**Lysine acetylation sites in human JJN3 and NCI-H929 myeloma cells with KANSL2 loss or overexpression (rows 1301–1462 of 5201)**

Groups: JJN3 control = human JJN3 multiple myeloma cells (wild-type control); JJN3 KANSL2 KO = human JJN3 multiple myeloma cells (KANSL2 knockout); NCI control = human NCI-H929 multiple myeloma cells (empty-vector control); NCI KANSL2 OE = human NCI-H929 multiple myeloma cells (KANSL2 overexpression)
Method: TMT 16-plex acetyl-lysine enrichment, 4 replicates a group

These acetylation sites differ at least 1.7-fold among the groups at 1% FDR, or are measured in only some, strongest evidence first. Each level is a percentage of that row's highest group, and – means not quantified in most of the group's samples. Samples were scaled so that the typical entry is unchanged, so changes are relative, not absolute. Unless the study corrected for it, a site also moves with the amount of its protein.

HIF1A K10 Hypoxia-inducible factor 1-alpha [Q16665] | JJN3 control = 100, JJN3 KANSL2 KO = 99, NCI control = 36, NCI KANSL2 OE = 27
DLX4 K115 Homeobox protein DLX-4 [Q92988] | JJN3 control = 69, JJN3 KANSL2 KO = 100, NCI control = 35, NCI KANSL2 OE = 42
TECR K16 Very-long-chain enoyl-CoA reductase [Q9NZ01] | JJN3 control = 43, JJN3 KANSL2 KO = 34, NCI control = 96, NCI KANSL2 OE = 100
CD2AP K359 CD2-associated protein [Q9Y5K6] | JJN3 control = 100, JJN3 KANSL2 KO = 76, NCI control = 42, NCI KANSL2 OE = 40
SKI K351 Ski oncogene [P12755] | JJN3 control = 50, JJN3 KANSL2 KO = 40, NCI control = 100, NCI KANSL2 OE = 95
CHD1 K1330 Chromodomain-helicase-DNA-binding protein 1 [O14646] | JJN3 control = 100, JJN3 KANSL2 KO = 80, NCI control = 31, NCI KANSL2 OE = 54
CAMK2G K318 Calcium/calmodulin-dependent protein kinase type II subunit gamma [Q13555] | JJN3 control = 100, JJN3 KANSL2 KO = 87, NCI control = 40, NCI KANSL2 OE = 39
ATP2B1 K747 Plasma membrane calcium-transporting ATPase 1 [P20020] | JJN3 control = 39, JJN3 KANSL2 KO = 31, NCI control = 86, NCI KANSL2 OE = 100
IFI16 K732 Gamma-interferon-inducible protein 16 [Q16666] | JJN3 control = 35, JJN3 KANSL2 KO = 36, NCI control = 100, NCI KANSL2 OE = 99
AHCY K186 Adenosylhomocysteinase [P23526] | JJN3 control = 38, JJN3 KANSL2 KO = 38, NCI control = 100, NCI KANSL2 OE = 96
KDM3B K690 Lysine-specific demethylase 3B [Q7LBC6] | JJN3 control = 86, JJN3 KANSL2 KO = 100, NCI control = 42, NCI KANSL2 OE = 37
MAML1 K463 Mastermind-like protein 1 [Q92585] | JJN3 control = 76, JJN3 KANSL2 KO = 100, NCI control = 35, NCI KANSL2 OE = 38
UBE2E3 K58 Ubiquitin-conjugating enzyme E2 E3 [Q969T4] | JJN3 control = 37, JJN3 KANSL2 KO = 42, NCI control = 96, NCI KANSL2 OE = 100
CCDC86 K225 Coiled-coil domain-containing protein 86 [Q9H6F5] | JJN3 control = 100, JJN3 KANSL2 KO = 88, NCI control = 35, NCI KANSL2 OE = 35
RRAGA K239 Ras-related GTP-binding protein A [Q7L523] | JJN3 control = 35, JJN3 KANSL2 KO = 36, NCI control = 90, NCI KANSL2 OE = 100
H1-5 K49 Histone H1.5 [P16401] | JJN3 control = 93, JJN3 KANSL2 KO = 100, NCI control = 42, NCI KANSL2 OE = 39
MDH1 K118 Malate dehydrogenase, cytoplasmic [P40925] | JJN3 control = 31, JJN3 KANSL2 KO = 36, NCI control = 100, NCI KANSL2 OE = 93
MCRS1 K74 Microspherule protein 1 [Q96EZ8] | JJN3 control = 100, JJN3 KANSL2 KO = 31, NCI control = 48, NCI KANSL2 OE = 53
WARS1 K51 Tryptophan--tRNA ligase, cytoplasmic [P23381] | JJN3 control = 38, JJN3 KANSL2 KO = 32, NCI control = 91, NCI KANSL2 OE = 100
FMNL1 K464 Formin-like protein 1 [O95466] | JJN3 control = 100, JJN3 KANSL2 KO = 83, NCI control = 36, NCI KANSL2 OE = 36
DIS3 K627 Exosome complex exonuclease RRP44 [Q9Y2L1] | JJN3 control = 97, JJN3 KANSL2 KO = 100, NCI control = 40, NCI KANSL2 OE = 38
MYH9 K1387 Myosin-9 [P35579] | JJN3 control = 95, JJN3 KANSL2 KO = 100, NCI control = 39, NCI KANSL2 OE = 31
EEF1A2 K392 Elongation factor 1-alpha 2 [Q05639] | JJN3 control = 32, JJN3 KANSL2 KO = 34, NCI control = 63, NCI KANSL2 OE = 100
LMNA K180 Prelamin-A/C [P02545] | JJN3 control = 35, JJN3 KANSL2 KO = 39, NCI control = 100, NCI KANSL2 OE = 84
GNL3 K434 Guanine nucleotide-binding protein-like 3 [Q9BVP2] | JJN3 control = 35, JJN3 KANSL2 KO = 26, NCI control = 100, NCI KANSL2 OE = 99
SPCS2 K191 Signal peptidase complex subunit 2 [Q15005] | JJN3 control = 44, JJN3 KANSL2 KO = 45, NCI control = 97, NCI KANSL2 OE = 100
H1-10 K115 Histone H1.10 [Q92522] | JJN3 control = 45, JJN3 KANSL2 KO = 33, NCI control = 100, NCI KANSL2 OE = 97
NOP2 K704 28S rRNA (cytosine(4447)-C(5))-methyltransferase [P46087] | JJN3 control = 80, JJN3 KANSL2 KO = 100, NCI control = 39, NCI KANSL2 OE = 40
MAP4 K997 Microtubule-associated protein 4 [P27816] | JJN3 control = 100, JJN3 KANSL2 KO = 86, NCI control = 28, NCI KANSL2 OE = 24
KMT2A K1036 Histone-lysine N-methyltransferase 2A [Q03164] | JJN3 control = 89, JJN3 KANSL2 KO = 100, NCI control = 40, NCI KANSL2 OE = 47
PTPN1 K342 Tyrosine-protein phosphatase non-receptor type 1 [P18031] | JJN3 control = 29, JJN3 KANSL2 KO = 36, NCI control = 100, NCI KANSL2 OE = 92
LMNA K270 Prelamin-A/C [P02545] | JJN3 control = 33, JJN3 KANSL2 KO = 44, NCI control = 96, NCI KANSL2 OE = 100
TUBA1B/TUBA4A/TUBA1A K401 Tubulin alpha-1B chain [P68363] | JJN3 control = 47, JJN3 KANSL2 KO = 21, NCI control = 90, NCI KANSL2 OE = 100
PDHX K218 Pyruvate dehydrogenase protein X component, mitochondrial [O00330] | JJN3 control = 53, JJN3 KANSL2 KO = 36, NCI control = 95, NCI KANSL2 OE = 100
HMGCL K324 Hydroxymethylglutaryl-CoA lyase, mitochondrial [P35914] | JJN3 control = 100, JJN3 KANSL2 KO = 70, NCI control = 35, NCI KANSL2 OE = 36
CCDC51 K178 Mitochondrial potassium channel [Q96ER9] | JJN3 control = 99, JJN3 KANSL2 KO = 100, NCI control = 51, NCI KANSL2 OE = 37
RPS10 K53 Small ribosomal subunit protein eS10 [P46783] | JJN3 control = 41, JJN3 KANSL2 KO = 29, NCI control = 90, NCI KANSL2 OE = 100
AHSA1 K212 Activator of 90 kDa heat shock protein ATPase homolog 1 [O95433] | JJN3 control = 100, JJN3 KANSL2 KO = 97, NCI control = 38, NCI KANSL2 OE = 41
NDUFA6 K29 NADH dehydrogenase [ubiquinone] 1 alpha subcomplex subunit 6 [P56556] | JJN3 control = 56, JJN3 KANSL2 KO = 30, NCI control = 83, NCI KANSL2 OE = 100
YEATS2 K410 YEATS domain-containing protein 2 [Q9ULM3] | JJN3 control = 93, JJN3 KANSL2 KO = 100, NCI control = 28, NCI KANSL2 OE = 30
DOCK7 K1962 Dedicator of cytokinesis protein 7 [Q96N67] | JJN3 control = 100, JJN3 KANSL2 KO = 80, NCI control = 37, NCI KANSL2 OE = 41
MCM2 K510 DNA replication licensing factor MCM2 [P49736] | JJN3 control = 81, JJN3 KANSL2 KO = 100, NCI control = 36, NCI KANSL2 OE = 27
AHNAK K497 Neuroblast differentiation-associated protein AHNAK [Q09666] | JJN3 control = 79, JJN3 KANSL2 KO = 100, NCI control = 37, NCI KANSL2 OE = 35
MAP4 K991 Microtubule-associated protein 4 [P27816] | JJN3 control = 100, JJN3 KANSL2 KO = 73, NCI control = 35, NCI KANSL2 OE = 33
NELFB K146 Negative elongation factor B [Q8WX92] | JJN3 control = 42, JJN3 KANSL2 KO = 36, NCI control = 88, NCI KANSL2 OE = 100
ATXN7 K260 Ataxin-7 [O15265] | JJN3 control = 73, JJN3 KANSL2 KO = 100, NCI control = 38, NCI KANSL2 OE = 35
NARS1 K64 Asparagine--tRNA ligase, cytoplasmic [O43776] | JJN3 control = 40, JJN3 KANSL2 KO = 41, NCI control = 100, NCI KANSL2 OE = 100
CHERP K879 Calcium homeostasis endoplasmic reticulum protein [Q8IWX8] | JJN3 control = 72, JJN3 KANSL2 KO = 100, NCI control = 31, NCI KANSL2 OE = 38
RPA1 K588 Replication protein A 70 kDa DNA-binding subunit [P27694] | JJN3 control = 100, JJN3 KANSL2 KO = 93, NCI control = 39, NCI KANSL2 OE = 42
KMT2A K928 Histone-lysine N-methyltransferase 2A [Q03164] | JJN3 control = 66, JJN3 KANSL2 KO = 100, NCI control = 34, NCI KANSL2 OE = 36
GMNN K27 Geminin [O75496] | JJN3 control = 92, JJN3 KANSL2 KO = 100, NCI control = 37, NCI KANSL2 OE = 39
MKI67 K2822 Proliferation marker protein Ki-67 [P46013] | JJN3 control = 35, JJN3 KANSL2 KO = 48, NCI control = 88, NCI KANSL2 OE = 100
ALDH9A1 K303 4-trimethylaminobutyraldehyde dehydrogenase [P49189] | JJN3 control = 41, JJN3 KANSL2 KO = 42, NCI control = 100, NCI KANSL2 OE = 78
TES K244 Testin [Q9UGI8] | JJN3 control = 33, JJN3 KANSL2 KO = 30, NCI control = 100, NCI KANSL2 OE = 90
SRRM2 K2602 Serine/arginine repetitive matrix protein 2 [Q9UQ35] | JJN3 control = 83, JJN3 KANSL2 KO = 100, NCI control = 39, NCI KANSL2 OE = 42
AGK K199 Acylglycerol kinase, mitochondrial [Q53H12] | JJN3 control = 29, JJN3 KANSL2 KO = 27, NCI control = 100, NCI KANSL2 OE = 93
SPTAN1 K1630 Spectrin alpha chain, non-erythrocytic 1 [Q13813] | JJN3 control = 20, JJN3 KANSL2 KO = 23, NCI control = 100, NCI KANSL2 OE = 76
NOLC1 K446 Nucleolar and coiled-body phosphoprotein 1 [Q14978] | JJN3 control = 87, JJN3 KANSL2 KO = 100, NCI control = 37, NCI KANSL2 OE = 43
SEC11A K100 Signal peptidase complex catalytic subunit SEC11 [P67812] | JJN3 control = 32, JJN3 KANSL2 KO = 24, NCI control = 100, NCI KANSL2 OE = 88
MDH1 K103 Malate dehydrogenase, cytoplasmic [P40925] | JJN3 control = 36, JJN3 KANSL2 KO = 39, NCI control = 100, NCI KANSL2 OE = 91
LMF2 K673 Lipase maturation factor 2 [Q9BU23] | JJN3 control = 33, JJN3 KANSL2 KO = 36, NCI control = 97, NCI KANSL2 OE = 100
GOT2 K309 Aspartate aminotransferase, mitochondrial [P00505] | JJN3 control = 100, JJN3 KANSL2 KO = 89, NCI control = 34, NCI KANSL2 OE = 34
H1-5 K27 Histone H1.5 [P16401] | JJN3 control = 100, JJN3 KANSL2 KO = 82, NCI control = 30, NCI KANSL2 OE = 29
CCNH K274 Cyclin-H [P51946] | JJN3 control = 48, JJN3 KANSL2 KO = 34, NCI control = 86, NCI KANSL2 OE = 100
AHNAK K438 Neuroblast differentiation-associated protein AHNAK [Q09666] | JJN3 control = 95, JJN3 KANSL2 KO = 100, NCI control = 43, NCI KANSL2 OE = 38
NUSAP1 K279 Nucleolar and spindle-associated protein 1 [Q9BXS6] | JJN3 control = 100, JJN3 KANSL2 KO = 71, NCI control = 28, NCI KANSL2 OE = 40
SEC61A1 K392 Protein transport protein Sec61 subunit alpha isoform 1 [P61619] | JJN3 control = 32, JJN3 KANSL2 KO = 29, NCI control = 100, NCI KANSL2 OE = 97
GOT2 K338 Aspartate aminotransferase, mitochondrial [P00505] | JJN3 control = 86, JJN3 KANSL2 KO = 100, NCI control = 38, NCI KANSL2 OE = 32
USO1 K630 General vesicular transport factor p115 [O60763] | JJN3 control = 28, JJN3 KANSL2 KO = 35, NCI control = 76, NCI KANSL2 OE = 100
NARS1 K60 Asparagine--tRNA ligase, cytoplasmic [O43776] | JJN3 control = 40, JJN3 KANSL2 KO = 42, NCI control = 99, NCI KANSL2 OE = 100
NAA50 K70 N-alpha-acetyltransferase 50 [Q9GZZ1] | JJN3 control = 32, JJN3 KANSL2 KO = 22, NCI control = 96, NCI KANSL2 OE = 100
TMCO1 K96 Calcium load-activated calcium channel [Q9UM00] | JJN3 control = 30, JJN3 KANSL2 KO = 35, NCI control = 84, NCI KANSL2 OE = 100
FAM195A K10 Protein FAM195A [I3L172] | JJN3 control = 75, JJN3 KANSL2 KO = 100, NCI control = 35, NCI KANSL2 OE = 43
SND1 K157 Staphylococcal nuclease domain-containing protein 1 [Q7KZF4] | JJN3 control = 35, JJN3 KANSL2 KO = 33, NCI control = 100, NCI KANSL2 OE = 94
LMNA K155 Prelamin-A/C [P02545] | JJN3 control = 41, JJN3 KANSL2 KO = 44, NCI control = 100, NCI KANSL2 OE = 89
HOOK2 K588 Protein Hook homolog 2 [Q96ED9] | JJN3 control = 100, JJN3 KANSL2 KO = 100, NCI control = 46, NCI KANSL2 OE = 32
CSE1L K839 Exportin-2 [P55060] | JJN3 control = 27, JJN3 KANSL2 KO = 20, NCI control = 86, NCI KANSL2 OE = 100
HADHA K262 Trifunctional enzyme subunit alpha, mitochondrial [P40939] | JJN3 control = 45, JJN3 KANSL2 KO = 38, NCI control = 100, NCI KANSL2 OE = 76
H1-10 K34 Histone H1.10 [Q92522] | JJN3 control = 38, JJN3 KANSL2 KO = 38, NCI control = 100, NCI KANSL2 OE = 84
SMARCA2 K554 SWI/SNF-related matrix-associated actin-dependent regulator of chromatin subfamily A member 2 [P51531] | JJN3 control = 100, JJN3 KANSL2 KO = 86, NCI control = 37, NCI KANSL2 OE = 31
CTSD K345 Cathepsin D [P07339] | JJN3 control = 37, JJN3 KANSL2 KO = 32, NCI control = 100, NCI KANSL2 OE = 93
PGK1 K353 Phosphoglycerate kinase 1 [P00558] | JJN3 control = 41, JJN3 KANSL2 KO = 30, NCI control = 100, NCI KANSL2 OE = 98
SHMT2 K409 Serine hydroxymethyltransferase, mitochondrial [P34897] | JJN3 control = 100, JJN3 KANSL2 KO = 95, NCI control = 41, NCI KANSL2 OE = 33
SEC11L3 K112 Signal peptidase complex catalytic subunit SEC11 [B4DI03] | JJN3 control = 37, JJN3 KANSL2 KO = 32, NCI control = 100, NCI KANSL2 OE = 94
MYH9 K63 Myosin-9 [P35579] | JJN3 control = 96, JJN3 KANSL2 KO = 100, NCI control = 33, NCI KANSL2 OE = 27
FOXK1/FOXK2 K375 Forkhead box protein K1 [P85037] | JJN3 control = 96, JJN3 KANSL2 KO = 100, NCI control = 33, NCI KANSL2 OE = 30
EHD1 K324 EH domain-containing protein 1 [Q9H4M9] | JJN3 control = 77, JJN3 KANSL2 KO = 100, NCI control = 40, NCI KANSL2 OE = 43
KARS1 K175 Lysine--tRNA ligase [Q15046] | JJN3 control = 100, JJN3 KANSL2 KO = 97, NCI control = 44, NCI KANSL2 OE = 46
CLYBL K82 Citramalyl-CoA lyase, mitochondrial [Q8N0X4] | JJN3 control = 42, JJN3 KANSL2 KO = 36, NCI control = 100, NCI KANSL2 OE = 81
GPX1 K97 Glutathione peroxidase 1 [P07203] | JJN3 control = 34, JJN3 KANSL2 KO = 34, NCI control = 100, NCI KANSL2 OE = 100
NOP53 K336 Ribosome biogenesis protein NOP53 [Q9NZM5] | JJN3 control = 42, JJN3 KANSL2 KO = 48, NCI control = 97, NCI KANSL2 OE = 100
LRPPRC K966 Leucine-rich PPR motif-containing protein, mitochondrial [P42704] | JJN3 control = 52, JJN3 KANSL2 KO = 41, NCI control = 93, NCI KANSL2 OE = 100
EP300 K1546 Histone acetyltransferase p300 [Q09472] | JJN3 control = 81, JJN3 KANSL2 KO = 100, NCI control = 46, NCI KANSL2 OE = 22
ILF3/STRBP K535 Interleukin enhancer-binding factor 3 [Q12906] | JJN3 control = 34, JJN3 KANSL2 KO = 41, NCI control = 100, NCI KANSL2 OE = 100
FLYWCH2 K138 FLYWCH family member 2 [Q96CP2] | JJN3 control = 57, JJN3 KANSL2 KO = 34, NCI control = 94, NCI KANSL2 OE = 100
GPATCH8 K1142 G patch domain-containing protein 8 [Q9UKJ3] | JJN3 control = 83, JJN3 KANSL2 KO = 100, NCI control = 42, NCI KANSL2 OE = 39
BPNT2 K235 Golgi-resident adenosine 3',5'-bisphosphate 3'-phosphatase [Q9NX62] | JJN3 control = 45, JJN3 KANSL2 KO = 27, NCI control = 95, NCI KANSL2 OE = 100
LGALS1 K29 Galectin-1 [P09382] | JJN3 control = 40, JJN3 KANSL2 KO = 45, NCI control = 98, NCI KANSL2 OE = 100
TM9SF2 K121 Transmembrane 9 superfamily member 2 [Q99805] | JJN3 control = 31, JJN3 KANSL2 KO = 23, NCI control = 93, NCI KANSL2 OE = 100
KIF5B K829 Kinesin-1 heavy chain [P33176] | JJN3 control = 24, JJN3 KANSL2 KO = 28, NCI control = 100, NCI KANSL2 OE = 83
HNRNPH2 K14 Heterogeneous nuclear ribonucleoprotein H2 [P55795] | JJN3 control = 52, JJN3 KANSL2 KO = 37, NCI control = 100, NCI KANSL2 OE = 86
IRF4 K349 Interferon regulatory factor 4 [Q15306] | JJN3 control = 41, JJN3 KANSL2 KO = 35, NCI control = 100, NCI KANSL2 OE = 90
PARP1 K414 Poly [ADP-ribose] polymerase 1 [P09874] | JJN3 control = 33, JJN3 KANSL2 KO = 46, NCI control = 100, NCI KANSL2 OE = 95
ZC3H18 K635 Zinc finger CCCH domain-containing protein 18 [Q86VM9] | JJN3 control = 77, JJN3 KANSL2 KO = 100, NCI control = 35, NCI KANSL2 OE = 34
ZNF629 K712 Zinc finger protein 629 [Q9UEG4] | JJN3 control = 100, JJN3 KANSL2 KO = 85, NCI control = 43, NCI KANSL2 OE = 36
SETD2 K303 Histone-lysine N-methyltransferase SETD2 [Q9BYW2] | JJN3 control = 100, JJN3 KANSL2 KO = 59, NCI control = 32, NCI KANSL2 OE = 36
ZMPSTE24 K314 CAAX prenyl protease 1 homolog [O75844] | JJN3 control = 21, JJN3 KANSL2 KO = 26, NCI control = 100, NCI KANSL2 OE = 90
HNRNPAB K130 Heterogeneous nuclear ribonucleoprotein A/B [Q99729] | JJN3 control = 34, JJN3 KANSL2 KO = 38, NCI control = 100, NCI KANSL2 OE = 98
OSER1 K18 Oxidative stress-responsive serine-rich protein 1 [Q9NX31] | JJN3 control = 100, JJN3 KANSL2 KO = 88, NCI control = 42, NCI KANSL2 OE = 35
PLAA K529 Phospholipase A-2-activating protein [Q9Y263] | JJN3 control = 83, JJN3 KANSL2 KO = 100, NCI control = 40, NCI KANSL2 OE = 40
MYH9 K1441 Myosin-9 [P35579] | JJN3 control = 100, JJN3 KANSL2 KO = 99, NCI control = 42, NCI KANSL2 OE = 36
POLR2A K1350 DNA-directed RNA polymerase II subunit RPB1 [P24928] | JJN3 control = 45, JJN3 KANSL2 KO = 35, NCI control = 85, NCI KANSL2 OE = 100
TOP2A K1363 DNA topoisomerase 2-alpha [P11388] | JJN3 control = 97, JJN3 KANSL2 KO = 100, NCI control = 33, NCI KANSL2 OE = 36
RNPS1 K38 RNA-binding protein with serine-rich domain 1 [Q15287] | JJN3 control = 75, JJN3 KANSL2 KO = 100, NCI control = 44, NCI KANSL2 OE = 31
BCL9 K418 B-cell CLL/lymphoma 9 protein [O00512] | JJN3 control = 54, JJN3 KANSL2 KO = 100, NCI control = 35, NCI KANSL2 OE = 28
RPL4 K294 Large ribosomal subunit protein uL4 [P36578] | JJN3 control = 32, JJN3 KANSL2 KO = 32, NCI control = 96, NCI KANSL2 OE = 100
ACAD9 K241 Complex I assembly factor ACAD9, mitochondrial [Q9H845] | JJN3 control = 91, JJN3 KANSL2 KO = 100, NCI control = 57, NCI KANSL2 OE = 34
RPL5 K255 Large ribosomal subunit protein uL18 [P46777] | JJN3 control = 31, JJN3 KANSL2 KO = 27, NCI control = 90, NCI KANSL2 OE = 100
ELMSAN1 K514 ELM2 and SANT domain-containing protein 1 [A0A1C7CYX1] | JJN3 control = 100, JJN3 KANSL2 KO = 72, NCI control = 30, NCI KANSL2 OE = 34
GRB2 K38 Growth factor receptor-bound protein 2 [P62993] | JJN3 control = 91, JJN3 KANSL2 KO = 100, NCI control = 42, NCI KANSL2 OE = 37
NGLY1 K300 Peptide-N(4)-(N-acetyl-beta-glucosaminyl)asparagine amidase [Q96IV0] | JJN3 control = 42, JJN3 KANSL2 KO = 40, NCI control = 87, NCI KANSL2 OE = 100
PES1 K121 Pescadillo homolog [O00541] | JJN3 control = 36, JJN3 KANSL2 KO = 31, NCI control = 85, NCI KANSL2 OE = 100
MRRF K198 Ribosome-recycling factor, mitochondrial [Q96E11] | JJN3 control = 100, JJN3 KANSL2 KO = 94, NCI control = 24, NCI KANSL2 OE = 29
VPS4B/VPS4A K163 Vacuolar protein sorting-associated protein 4B [O75351] | JJN3 control = 81, JJN3 KANSL2 KO = 100, NCI control = 40, NCI KANSL2 OE = 40
PDK3 K43 [Pyruvate dehydrogenase (acetyl-transferring)] kinase isozyme 3, mitochondrial [Q15120] | JJN3 control = 100, JJN3 KANSL2 KO = 28, NCI control = 38, NCI KANSL2 OE = 30
SMARCC1 K814 SWI/SNF complex subunit SMARCC1 [Q92922] | JJN3 control = 88, JJN3 KANSL2 KO = 100, NCI control = 38, NCI KANSL2 OE = 37
RPS9 K52 Small ribosomal subunit protein uS4 [P46781] | JJN3 control = 38, JJN3 KANSL2 KO = 33, NCI control = 89, NCI KANSL2 OE = 100
H2AC21 K128 Histone H2A type 2-B [Q8IUE6] | JJN3 control = 35, JJN3 KANSL2 KO = 31, NCI control = 100, NCI KANSL2 OE = 80
NANS K85 N-acetylneuraminate-9-phosphate synthase [Q9NR45] | JJN3 control = 30, JJN3 KANSL2 KO = 28, NCI control = 100, NCI KANSL2 OE = 96
FLNB/FLNA K15 Filamin-B [O75369] | JJN3 control = 63, JJN3 KANSL2 KO = 100, NCI control = 38, NCI KANSL2 OE = 36
STT3B K513 Dolichyl-diphosphooligosaccharide--protein glycosyltransferase subunit STT3B [Q8TCJ2] | JJN3 control = 44, JJN3 KANSL2 KO = 35, NCI control = 99, NCI KANSL2 OE = 100
MAN2A1 K373 Alpha-mannosidase 2 [Q16706] | JJN3 control = 37, JJN3 KANSL2 KO = 38, NCI control = 100, NCI KANSL2 OE = 99
RAD50 K720 DNA repair protein RAD50 [Q92878] | JJN3 control = 43, JJN3 KANSL2 KO = 35, NCI control = 95, NCI KANSL2 OE = 100
PLEK K147 Pleckstrin [P08567] | JJN3 control = 67, JJN3 KANSL2 KO = 35, NCI control = 81, NCI KANSL2 OE = 100
ALDH18A1 K311 Delta-1-pyrroline-5-carboxylate synthase [P54886] | JJN3 control = 100, JJN3 KANSL2 KO = 97, NCI control = 39, NCI KANSL2 OE = 38
RPL35A K45 Large ribosomal subunit protein eL33 [P18077] | JJN3 control = 39, JJN3 KANSL2 KO = 26, NCI control = 96, NCI KANSL2 OE = 100
IVD K78 Isovaleryl-CoA dehydrogenase, mitochondrial [P26440] | JJN3 control = 43, JJN3 KANSL2 KO = 38, NCI control = 100, NCI KANSL2 OE = 93
MDH1 K107 Malate dehydrogenase, cytoplasmic [P40925] | JJN3 control = 39, JJN3 KANSL2 KO = 43, NCI control = 100, NCI KANSL2 OE = 85
PDHX K213 Pyruvate dehydrogenase protein X component, mitochondrial [O00330] | JJN3 control = 41, JJN3 KANSL2 KO = 32, NCI control = 75, NCI KANSL2 OE = 100
TAF15 K192 TATA-binding protein-associated factor 2N [Q92804] | JJN3 control = 88, JJN3 KANSL2 KO = 100, NCI control = 36, NCI KANSL2 OE = 41
PHPT1 K41 14 kDa phosphohistidine phosphatase [Q9NRX4] | JJN3 control = 27, JJN3 KANSL2 KO = 29, NCI control = 100, NCI KANSL2 OE = 90
SET K83 Protein SET [Q01105] | JJN3 control = 78, JJN3 KANSL2 KO = 100, NCI control = 47, NCI KANSL2 OE = 40
AIFM1 K337 Apoptosis-inducing factor 1, mitochondrial [O95831] | JJN3 control = 44, JJN3 KANSL2 KO = 42, NCI control = 100, NCI KANSL2 OE = 94
IRF4 K94 Interferon regulatory factor 4 [Q15306] | JJN3 control = 41, JJN3 KANSL2 KO = 29, NCI control = 100, NCI KANSL2 OE = 99
RPL14 K204 Large ribosomal subunit protein eL14 [P50914] | JJN3 control = 74, JJN3 KANSL2 KO = 100, NCI control = 39, NCI KANSL2 OE = 48
TBCE K463 Tubulin-specific chaperone E [Q15813] | JJN3 control = 100, JJN3 KANSL2 KO = 92, NCI control = 44, NCI KANSL2 OE = 46
ZNF207 K106 BUB3-interacting and GLEBS motif-containing protein ZNF207 [O43670] | JJN3 control = 74, JJN3 KANSL2 KO = 100, NCI control = 36, NCI KANSL2 OE = 30
COPB1 K949 Coatomer subunit beta [P53618] | JJN3 control = 38, JJN3 KANSL2 KO = 40, NCI control = 97, NCI KANSL2 OE = 100
NCOR1 K1336 Nuclear receptor corepressor 1 [O75376] | JJN3 control = 94, JJN3 KANSL2 KO = 100, NCI control = 40, NCI KANSL2 OE = 40
YEATS2 K930 YEATS domain-containing protein 2 [Q9ULM3] | JJN3 control = 94, JJN3 KANSL2 KO = 100, NCI control = 43, NCI KANSL2 OE = 51
SP1/SP3/KLF10 K684 Transcription factor Sp1 [P08047] | JJN3 control = 30, JJN3 KANSL2 KO = 33, NCI control = 100, NCI KANSL2 OE = 66
RPP30 K262 Ribonuclease P protein subunit p30 [P78346] | JJN3 control = 40, JJN3 KANSL2 KO = 37, NCI control = 90, NCI KANSL2 OE = 100
CCNB1 K25 G2/mitotic-specific cyclin-B1 [P14635] | JJN3 control = 100, JJN3 KANSL2 KO = 72, NCI control = 31, NCI KANSL2 OE = 52
SNRNP35 K147 U11/U12 small nuclear ribonucleoprotein 35 kDa protein [Q16560] | JJN3 control = 100, JJN3 KANSL2 KO = 73, NCI control = 35, NCI KANSL2 OE = 36
NCF1 K126 Neutrophil cytosol factor 1 [P14598] | JJN3 control = 42, JJN3 KANSL2 KO = 29, NCI control = 100, NCI KANSL2 OE = 89
SMC1A K880 Structural maintenance of chromosomes protein 1A [Q14683] | JJN3 control = 40, JJN3 KANSL2 KO = 36, NCI control = 100, NCI KANSL2 OE = 96
PIN1 K46 Peptidyl-prolyl cis-trans isomerase NIMA-interacting 1 [Q13526] | JJN3 control = 100, JJN3 KANSL2 KO = 70, NCI control = 33, NCI KANSL2 OE = 49
IDH1 K65 Isocitrate dehydrogenase [NADP] cytoplasmic [O75874] | JJN3 control = 38, JJN3 KANSL2 KO = 30, NCI control = 100, NCI KANSL2 OE = 78
PPID K362 Peptidyl-prolyl cis-trans isomerase D [Q08752] | JJN3 control = 49, JJN3 KANSL2 KO = 29, NCI control = 90, NCI KANSL2 OE = 100
NARS2 K111 Asparaginyl-tRNA synthetase [Q96I59] | JJN3 control = 100, JJN3 KANSL2 KO = 95, NCI control = 40, NCI KANSL2 OE = 39
PHF6 K273 PHD finger protein 6 [Q8IWS0] | JJN3 control = 45, JJN3 KANSL2 KO = 36, NCI control = 89, NCI KANSL2 OE = 100
NUMA1 K379 Nuclear mitotic apparatus protein 1 [Q14980] | JJN3 control = 95, JJN3 KANSL2 KO = 100, NCI control = 52, NCI KANSL2 OE = 42